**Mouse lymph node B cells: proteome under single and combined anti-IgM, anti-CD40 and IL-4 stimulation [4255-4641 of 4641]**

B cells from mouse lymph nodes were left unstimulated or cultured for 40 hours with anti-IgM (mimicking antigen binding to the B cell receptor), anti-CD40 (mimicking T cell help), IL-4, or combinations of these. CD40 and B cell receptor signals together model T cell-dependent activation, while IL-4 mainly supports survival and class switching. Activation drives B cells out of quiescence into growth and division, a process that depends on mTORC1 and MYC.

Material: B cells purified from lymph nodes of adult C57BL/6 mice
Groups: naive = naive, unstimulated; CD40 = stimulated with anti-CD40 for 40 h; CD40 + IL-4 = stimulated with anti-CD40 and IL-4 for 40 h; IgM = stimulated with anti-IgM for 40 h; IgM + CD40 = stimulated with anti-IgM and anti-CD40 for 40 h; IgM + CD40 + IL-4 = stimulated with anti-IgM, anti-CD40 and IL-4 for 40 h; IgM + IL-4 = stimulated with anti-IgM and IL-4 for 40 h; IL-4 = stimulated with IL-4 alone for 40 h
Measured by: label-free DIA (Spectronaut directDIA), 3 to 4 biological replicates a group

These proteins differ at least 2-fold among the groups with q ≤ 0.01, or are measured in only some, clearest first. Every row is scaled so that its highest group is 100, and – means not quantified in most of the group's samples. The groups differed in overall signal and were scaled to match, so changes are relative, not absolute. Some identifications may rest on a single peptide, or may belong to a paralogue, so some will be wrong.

gene name,naive,CD40,CD40 + IL-4,IgM,IgM + CD40,IgM + CD40 + IL-4,IgM + IL-4,IL-4
Itprid2,32,48,100,34,59,80,85,85
Cmtm6,75,100,79,44,60,52,45,81
Zmym4,50,49,91,61,67,81,100,79
Cep72,–,–,79,33,29,100,74,–
Pik3r2,42,53,98,32,55,62,75,100
P01747,93,100,77,66,48,34,34,99
Ankrd50,–,24,76,26,25,90,100,–
Vma21,95,67,50,91,100,84,58,48
Tsc1,100,76,57,43,43,41,53,99
Map2k2,100,80,61,45,98,81,47,51
Map3k1,86,43,80,62,52,56,83,100
Lclat1,38,69,68,100,75,87,75,64
Sik3,40,36,46,67,63,99,100,61
Tmc6,47,40,61,58,42,50,88,100
Lpar1,–,100,37,61,55,51,51,46
Pot1,100,32,45,49,67,67,60,50
P01741,–,100,56,–,–,–,36,93
Tmem30a,46,100,65,68,58,63,49,72
Spib,37,58,58,100,78,40,87,57
Fbrs,30,44,55,30,38,48,100,42
Senp8,63,42,100,25,26,30,45,77
Glipr1,100,–,89,–,–,58,30,27
Plekhg2,90,37,57,25,–,46,54,100
Tango6,44,52,75,79,100,92,85,46
Nsd3,100,61,78,41,49,53,53,79
Gpsm1,59,54,100,43,45,90,97,86
Nme7,100,80,43,60,74,61,55,57
Dhrs11,74,60,43,48,39,44,44,100
Tor1b,100,69,59,56,54,44,50,65
Naa38,–,70,66,91,100,95,83,50
Rybp,83,81,60,48,55,62,66,100
Fbxl3,–,32,77,59,81,100,95,–
Nadk2,100,76,69,40,64,66,62,80
Chst10,40,78,100,41,52,–,–,–
Bclaf3,–,45,65,100,89,66,88,63
Cox20,38,72,66,100,92,69,70,59
Hdhd2,100,92,53,58,54,46,47,65
Rara,100,84,55,82,65,33,47,36
Mitd1,100,44,91,38,55,55,48,69
Kalrn,–,75,13,83,96,95,100,74
Lax1,76,100,28,–,45,42,35,97
Uevld,–,–,51,100,69,70,78,48
Flot2,77,92,93,68,41,70,96,100
Il1rap,34,100,42,66,53,36,45,57
Ttc14,100,40,25,40,45,54,55,29
Zcchc8,100,62,48,54,52,52,52,56
Ctc1,79,50,99,81,76,97,100,78
Cct6b,–,100,37,95,97,92,33,53
Eny2,75,38,63,100,99,87,87,54
Mkrn1,43,49,83,53,48,56,79,100
Pcnx3,97,67,100,36,29,35,44,86
Ptcd1,62,62,73,92,95,100,99,49
Gtf3c4,100,63,54,50,60,55,58,66
Bet1l,29,67,100,77,65,62,60,88
Derl2,65,73,96,43,73,74,81,100
P03977,62,91,85,69,47,39,46,100
Tomm20,43,26,97,35,30,65,96,100
Q922M7,54,40,84,100,83,89,99,81
Siae,–,100,69,67,40,40,76,86
Cdc42se1,72,100,51,89,–,42,48,68
Tspan31,74,35,100,29,31,41,86,44
Pus3,100,43,77,43,42,72,85,88
Ndufa3,–,50,69,79,100,89,99,72
Adam17,37,100,57,46,49,43,45,54
Wdtc1,52,27,69,63,35,62,100,99
Leprotl1,41,86,59,90,80,100,93,91
Mrpl52,–,29,71,100,58,47,73,27
Q9CX25,–,–,100,–,–,40,63,91
Alg13,–,–,79,34,31,57,100,80
Ube2g2,100,72,36,83,77,57,58,34
Chmp5,100,74,47,68,78,65,62,70
Dpp8,57,43,57,47,34,34,52,100
Amacr,64,35,35,37,100,65,34,26
Crcp,32,48,100,42,57,77,69,57
Capn15,–,–,96,–,28,84,91,100
Hacl1,85,62,87,64,34,54,72,100
Mtfp1,–,–,60,100,99,84,94,28
Pla2g15,73,43,64,40,39,80,100,69
Lgals3bp,79,–,100,–,–,35,28,97
Gatad1,100,77,74,52,43,51,55,71
Dxo,100,53,36,48,48,47,56,38
Zgrf1,–,–,48,97,100,88,73,–
Tbrg1,52,100,59,92,99,80,57,43
P01819,40,50,61,–,–,–,27,100
Ltbp4,–,–,82,–,34,72,100,82
Fam3a,83,55,83,53,50,58,71,100
Hikeshi,48,74,100,62,69,89,88,95
Pdrg1,57,49,52,89,100,81,71,49
Rb1cc1,100,34,52,44,40,59,60,71
Gbe1,100,71,44,43,52,58,55,69
Ccdc174,45,100,73,70,78,71,69,82
Rmnd5a,49,72,45,100,73,61,63,45
Pcgf1,–,–,63,71,100,93,78,34
Dmac2l,100,34,37,34,30,36,33,27
Taf5,100,87,66,50,52,59,68,68
Creld1,–,–,71,43,–,100,99,33
Usp45,–,–,46,38,100,68,53,34
Tmem9b,31,61,100,64,60,71,70,70
Pyroxd1,–,47,68,81,100,90,60,40
Znf296,91,40,98,60,57,70,100,54
Pdzd11,–,48,100,87,77,77,91,28
D17h6s53e,33,68,74,96,100,81,77,77
Bud13,49,66,100,57,63,75,78,83
Upf2,100,79,54,70,61,55,49,59
Tmem186,–,60,82,77,34,64,83,100
Yif1a,37,85,65,45,41,52,49,100
Tnrc6b,46,81,100,62,62,62,88,100
Ddb2,63,41,82,68,100,86,65,60
B2m,100,53,82,49,65,59,51,48
Bloc1s3,100,96,45,62,62,60,46,58
Nr2c1,30,–,100,–,41,58,74,55
Cdk5rap2,100,64,75,42,41,44,60,79
Sit1,97,75,56,100,59,–,–,30
Mfn1,66,77,72,64,44,39,64,100
Fbxw11,67,62,53,100,98,73,61,47
Kat2a,87,30,100,33,62,69,88,89
Il4,–,–,100,–,–,31,48,96
Trappc9,74,73,89,43,55,63,77,100
Sumf2,49,56,93,73,69,84,100,83
Pan3,100,88,74,60,63,50,66,80
Bap1,46,31,100,38,45,55,99,46
Svil,56,37,57,41,31,100,97,61
Mgat2,43,48,100,56,64,66,66,83
Tbc1d23,69,40,68,44,–,50,61,100
Tomm6,–,56,38,73,100,86,76,36
Ubac1,48,41,74,70,85,89,100,77
Nudt14,81,100,51,66,54,47,48,58
Csnk1g1,38,62,100,39,51,49,69,72
Crtc1,81,78,75,56,42,45,61,100
P01662,78,100,57,70,50,44,30,64
Traf7,40,54,100,50,75,72,90,91
Malsu1,–,–,74,49,47,77,100,54
Ap3m1,88,78,51,100,67,64,50,60
Wdr83,81,65,95,54,49,71,76,100
Ubn1,91,73,100,38,55,43,68,80
Kpna1,100,69,62,49,50,56,68,66
Spns1,77,100,60,51,48,49,47,73
Hmg20b,–,–,75,58,32,67,100,98
Gpr107,43,100,65,55,48,40,49,75
Psmc3ip,–,–,69,65,86,96,100,37
Pan2,100,73,66,64,56,41,61,73
Nkap,79,45,100,71,96,81,87,92
R3hdm2,–,43,82,69,78,93,100,90
Dctd,–,–,63,49,100,87,63,–
Ecsit,47,72,100,66,64,92,99,70
Slc22a12,47,100,–,46,62,77,–,–
Eral1,29,60,84,87,100,88,90,71
Mmab,57,73,82,40,54,89,90,100
Pde6d,94,100,58,68,66,62,46,54
Fyn,97,93,41,100,55,52,61,47
Map3k5,100,79,86,62,78,37,39,59
Setd7,62,100,80,73,77,69,67,33
Phkg2,44,79,100,30,–,39,63,89
Ino80e,77,100,49,–,44,55,64,37
Glul,85,60,52,48,100,81,61,44
Zfyve26,100,41,45,32,51,45,50,65
Txnip,37,52,80,67,100,47,99,60
Jtb,76,100,71,62,49,43,44,85
Dnajc5,63,59,67,55,48,48,61,100
Hdac7,73,43,78,82,68,84,100,62
Akap10,100,41,64,37,33,45,71,92
Padi2,100,68,31,52,–,32,31,58
Pet117,–,47,70,95,100,84,78,64
Cpne3,100,84,60,69,67,55,49,65
P3h1,–,–,–,35,31,73,100,–
Trim12a,43,77,76,59,66,60,66,100
Tmem167b,–,100,–,57,38,41,–,–
Cdc37l1,89,47,73,92,84,100,100,100
Slc35b2,49,73,100,69,50,67,72,88
Mon1b,86,100,81,37,80,81,89,69
Rnf216,36,100,80,48,78,55,50,43
Sdcbp,46,78,100,46,53,59,55,75
Anapc4,51,53,100,81,92,92,78,48
Gys1,100,75,84,42,66,93,86,73
Nkapd1,30,32,92,42,67,77,100,87
Gen1,–,53,69,79,98,100,97,36
Gngt2,–,–,48,–,–,–,–,100
Ppp4c,50,66,47,79,100,61,51,47
Ergic1,43,64,70,96,100,76,62,51
Hint3,100,82,48,66,67,61,46,89
Rpp14,100,44,46,68,70,53,49,35
Btbd1,–,–,55,31,71,64,100,56
Bid,35,100,95,93,75,69,99,84
Ppp6r2,100,38,40,62,47,44,35,59
Tspyl1,40,43,81,66,64,79,100,56
Pex7,–,49,67,81,100,88,67,37
Custos,89,45,82,39,41,71,100,58
Cdan1,48,52,88,93,97,88,100,76
Fuca2,–,–,38,–,–,100,99,41
Pip5k1a,42,63,66,100,84,91,91,63
Bad,–,–,86,–,–,100,83,39
Pign,100,–,82,33,81,62,71,71
Phactr4,89,69,48,40,42,35,48,100
Alg1,92,64,77,69,64,57,47,100
Spin1,100,79,53,42,40,39,83,100
Dnajb2,66,56,65,64,31,73,73,100
Srr,100,43,–,–,–,–,–,–
Eif5a2,47,47,87,39,79,100,93,31
Crbn,98,100,99,49,53,91,93,79
Nsun6,100,65,75,54,39,60,80,86
Nipsnap1,100,63,78,44,41,63,97,92
Mcph1,–,–,39,67,100,78,80,–
Hsh2d,100,100,43,53,94,59,42,46
Lrrc14,62,54,70,75,100,71,69,39
Lrrc8a,100,47,49,47,56,38,47,87
Wdr55,100,47,71,84,94,94,78,53
Pik3ca,88,84,84,35,46,69,74,100
Sik2,33,–,57,–,–,67,97,100
Tank,90,100,88,31,52,50,35,47
Gcsh,–,64,74,81,100,97,82,46
Jarid2,100,97,66,51,59,43,59,37
Q91V76,94,100,41,58,59,37,37,47
Sgo2a,–,–,45,58,39,84,100,34
Sike1,100,49,63,60,51,66,63,79
Bsdc1,54,100,82,47,74,84,73,100
Pcp4,100,–,–,–,–,–,–,39
Ppm1d,100,74,66,64,56,49,70,90
Dusp11,96,44,66,46,85,77,100,55
H2-Q7,72,74,100,43,73,97,86,91
Man1b1,55,47,100,52,49,72,70,97
Shprh,100,42,67,41,55,64,69,41
Jpt1,48,89,77,92,100,98,84,78
Rogdi,83,90,41,100,75,57,48,47
Map2k5,100,46,72,35,33,43,44,88
Kmt5b,100,38,59,–,–,43,55,83
Endov,–,–,39,100,76,58,45,45
Mief1,–,63,70,32,37,45,63,100
Akap11,82,99,89,61,51,50,78,100
Man2a2,43,83,80,100,65,47,59,94
Tapbpl,76,80,96,50,93,100,82,65
Ddx19b,62,49,80,61,58,79,100,76
Casp9,100,66,56,58,69,33,45,56
Hhex,100,32,–,44,36,53,54,44
Cdyl2,56,64,60,59,75,49,100,50
Mlxip,100,83,45,54,56,49,55,68
Smap,58,100,60,76,74,62,47,65
Rab32,96,100,81,37,45,56,77,93
Mocs1,100,–,58,–,–,45,56,98
Marchf7,–,–,60,–,55,91,100,37
Dph1,40,61,51,81,100,80,74,60
Als2,43,64,85,41,60,75,95,100
Nbr1,–,–,43,–,87,100,71,33
Nprl2,–,–,46,–,–,41,–,100
Tbcel,84,78,79,49,50,64,75,100
Selplg,–,35,100,54,37,45,80,91
Crtc2,94,100,58,54,72,53,48,53
Erich1,38,60,82,41,72,100,99,82
Bpgm,95,83,50,–,–,35,46,100
Necap1,59,100,70,45,73,53,59,85
Med27,38,48,52,67,100,87,60,46
Sra1,42,66,100,77,87,100,99,63
Actr3b,100,90,90,49,34,48,36,77
Dtd2,54,34,79,49,69,89,100,66
Rabif,89,66,79,46,65,69,77,100
Dph2,47,73,68,73,100,84,75,63
Ifi35,100,58,51,44,50,48,48,74
Pcm1,50,58,99,83,89,92,100,80
Sergef,100,50,48,45,75,34,45,69
Ncdn,63,62,66,100,94,77,69,50
Grhpr,100,69,66,49,71,58,56,59
Mrm1,100,45,73,47,51,56,59,70
Cir1,78,48,54,40,38,55,98,100
Zbtb21,47,37,71,34,62,100,84,64
Elf4,58,82,88,63,41,65,100,89
Gla,–,–,40,95,100,85,80,51
Myl1,100,41,–,–,–,–,–,–
Aff3,62,70,65,76,100,41,47,61
Fgfr1op2,100,78,62,65,57,50,68,74
Metap2,39,68,98,86,81,79,100,59
Arln,–,–,38,100,100,80,51,–
Abcg2,–,–,–,–,100,72,36,–
Nol12,100,75,44,53,68,48,53,46
Ubash3b,58,46,74,–,–,–,–,100
Cpd,–,–,–,100,35,–,–,–
Rbm4b,78,91,71,59,55,50,58,100
Pkmyt1,–,–,51,46,54,90,100,–
Plcg1,59,58,83,35,47,80,100,57
Ate1,97,74,76,53,43,53,61,100
Pnpla6,51,50,87,71,77,91,100,71
Lipe,100,63,55,45,45,53,50,70
Tnfrsf14,–,60,93,–,–,44,53,100
Gps2,100,79,63,84,65,44,66,84
Tyw3,–,45,51,100,82,64,84,49
Mrpl35,–,–,76,73,84,93,100,43
Nlrx1,100,37,73,46,–,78,65,98
Cand2,50,61,100,56,60,80,91,76
Gmcl1,56,37,90,43,–,71,71,100
Fbxo21,–,50,50,45,100,42,38,–
Usp28,47,44,100,64,61,79,85,92
Fbxo3,68,75,81,93,100,88,91,46
Ybx2,–,–,–,–,–,45,100,–
Znf142,–,–,–,–,–,–,100,43
Clk2,100,38,82,62,46,54,82,73
Gatb,100,62,49,61,54,54,61,47
Mgat1,80,64,48,100,93,39,38,46
Dcbld1,–,–,68,–,40,86,100,–
Snrpe,100,80,49,70,82,69,59,60
Foxo3,100,75,52,51,46,46,71,78
Rab33b,100,56,64,44,50,55,60,84
Tkfc,71,50,51,46,48,100,84,57
Ighmbp2,71,42,78,75,82,93,100,60
Slc38a7,100,38,54,–,–,51,45,77
Lrif1,51,58,100,81,75,87,100,43
Cc2d1a,49,75,89,71,65,68,81,100
Rsrc1,64,100,71,40,74,65,69,73
Hps5,100,60,61,39,42,51,71,59
Mphosph6,100,55,74,48,59,87,70,54
Slc35b1,80,100,57,54,50,56,41,41
Fam98c,100,45,47,52,41,55,56,66
Jagn1,46,79,90,62,61,82,97,100
Znf277,–,–,63,44,48,100,75,–
Mtarc2,100,62,60,56,57,57,48,57
Ccdc14,–,–,–,–,–,100,40,–
Syne1,73,45,79,60,69,82,100,67
Tmem260,90,72,100,44,43,39,53,82
Slirp,44,43,100,55,52,67,91,61
Xiap,46,75,62,100,96,77,80,50
Hgsnat,100,97,75,54,49,63,58,80
Phf21a,62,55,47,40,46,48,100,64
Anapc5,47,52,100,80,79,86,82,57
Ascc1,50,66,100,73,79,79,85,92
Nme6,–,78,96,45,86,100,78,78
Ptprs,–,–,–,–,–,43,100,–
Vps13c,100,77,60,57,48,52,60,91
Csnk2b,50,85,98,100,100,99,99,87
Q8BGC1,87,47,80,60,68,95,100,52
Cox5a,100,40,52,61,75,59,50,52
Mospd2,100,47,84,56,43,86,77,90
Pten,83,100,90,50,55,44,62,80
Ftl1,48,55,59,65,45,94,100,72
Esco1,100,71,80,49,58,54,60,92
Smim26,48,57,–,100,82,63,62,71
Uxt,53,62,64,94,100,94,85,47
Plxnb2,46,96,96,86,67,51,75,100
Lpgat1,100,71,62,61,48,50,54,82
Atg7,89,100,48,94,90,68,55,54
Spr,100,69,77,73,81,85,68,45
Fbxo4,50,48,47,100,99,45,51,59
Rp1,–,–,53,–,45,100,96,51
Taf1,100,78,50,63,45,55,55,50
Mcat,100,53,55,42,50,53,53,58
Ube3d,–,–,100,45,42,76,89,44
Tmem230,100,97,59,48,50,55,54,74
Slc30a9,–,–,98,–,–,47,100,63
Micos10,57,46,78,49,60,71,100,71
Znfx1,55,59,100,47,64,67,63,78
Mtnd4,100,77,65,42,48,56,59,72
Mto1,68,43,72,57,92,100,90,51
Cdin1,76,–,88,–,–,71,100,49
Gcc2,46,61,100,92,87,74,90,91
Alyref2,100,90,48,–,–,–,–,85
Tstd3,44,75,86,100,63,92,91,59
Socs2,–,–,100,–,–,47,45,–
Arl2bp,70,100,63,80,65,79,90,46
Mettl21A,–,–,68,46,100,87,69,47
Ugcg,88,81,100,54,46,67,63,83
Pigg,–,–,75,50,53,100,98,55
Guf1,53,48,72,88,87,87,100,65
Gba1,45,65,63,100,73,66,59,78
Rbm15b,100,44,83,68,81,81,77,65
Ubl7,47,62,86,90,84,98,100,84
Parl,43,81,97,83,96,99,100,90
Lman1,45,72,95,97,93,100,85,67
Osbpl2,100,66,55,71,64,47,59,56
Appbp2,–,–,100,47,71,75,99,–
Med8,69,48,100,60,71,91,94,69
Dpy19l3,60,79,49,68,65,76,100,65
Mrpl9,47,66,91,90,100,95,100,75
Lins1,–,–,100,–,–,53,46,–
Sirt5,71,99,81,77,49,69,82,100
Tgif2,63,100,–,55,61,49,–,–
Q3UE31,100,71,50,58,76,45,64,83
Zc3h8,–,47,96,61,100,69,54,57
Rictor,92,68,68,46,58,51,48,100
Pop7,50,50,85,73,100,91,79,68
Tmem179b,47,95,100,63,54,58,62,64
Mthfsd,49,100,79,81,67,56,61,67
Tmem120a,78,100,55,63,49,52,60,86
Mtmr2,95,99,48,100,98,62,56,51
Prpf39,100,50,58,62,60,57,59,54
Zfand6,47,73,100,70,79,71,85,78
Dnah10,–,100,48,56,–,34,30,37
IGHG3,100,–,88,–,–,–,–,49
Zcrb1,100,67,60,50,51,50,50,64
Bub1,–,51,92,56,36,90,100,37
Poglut2,–,60,34,85,100,83,66,31
Nfil3,–,–,100,–,–,81,61,70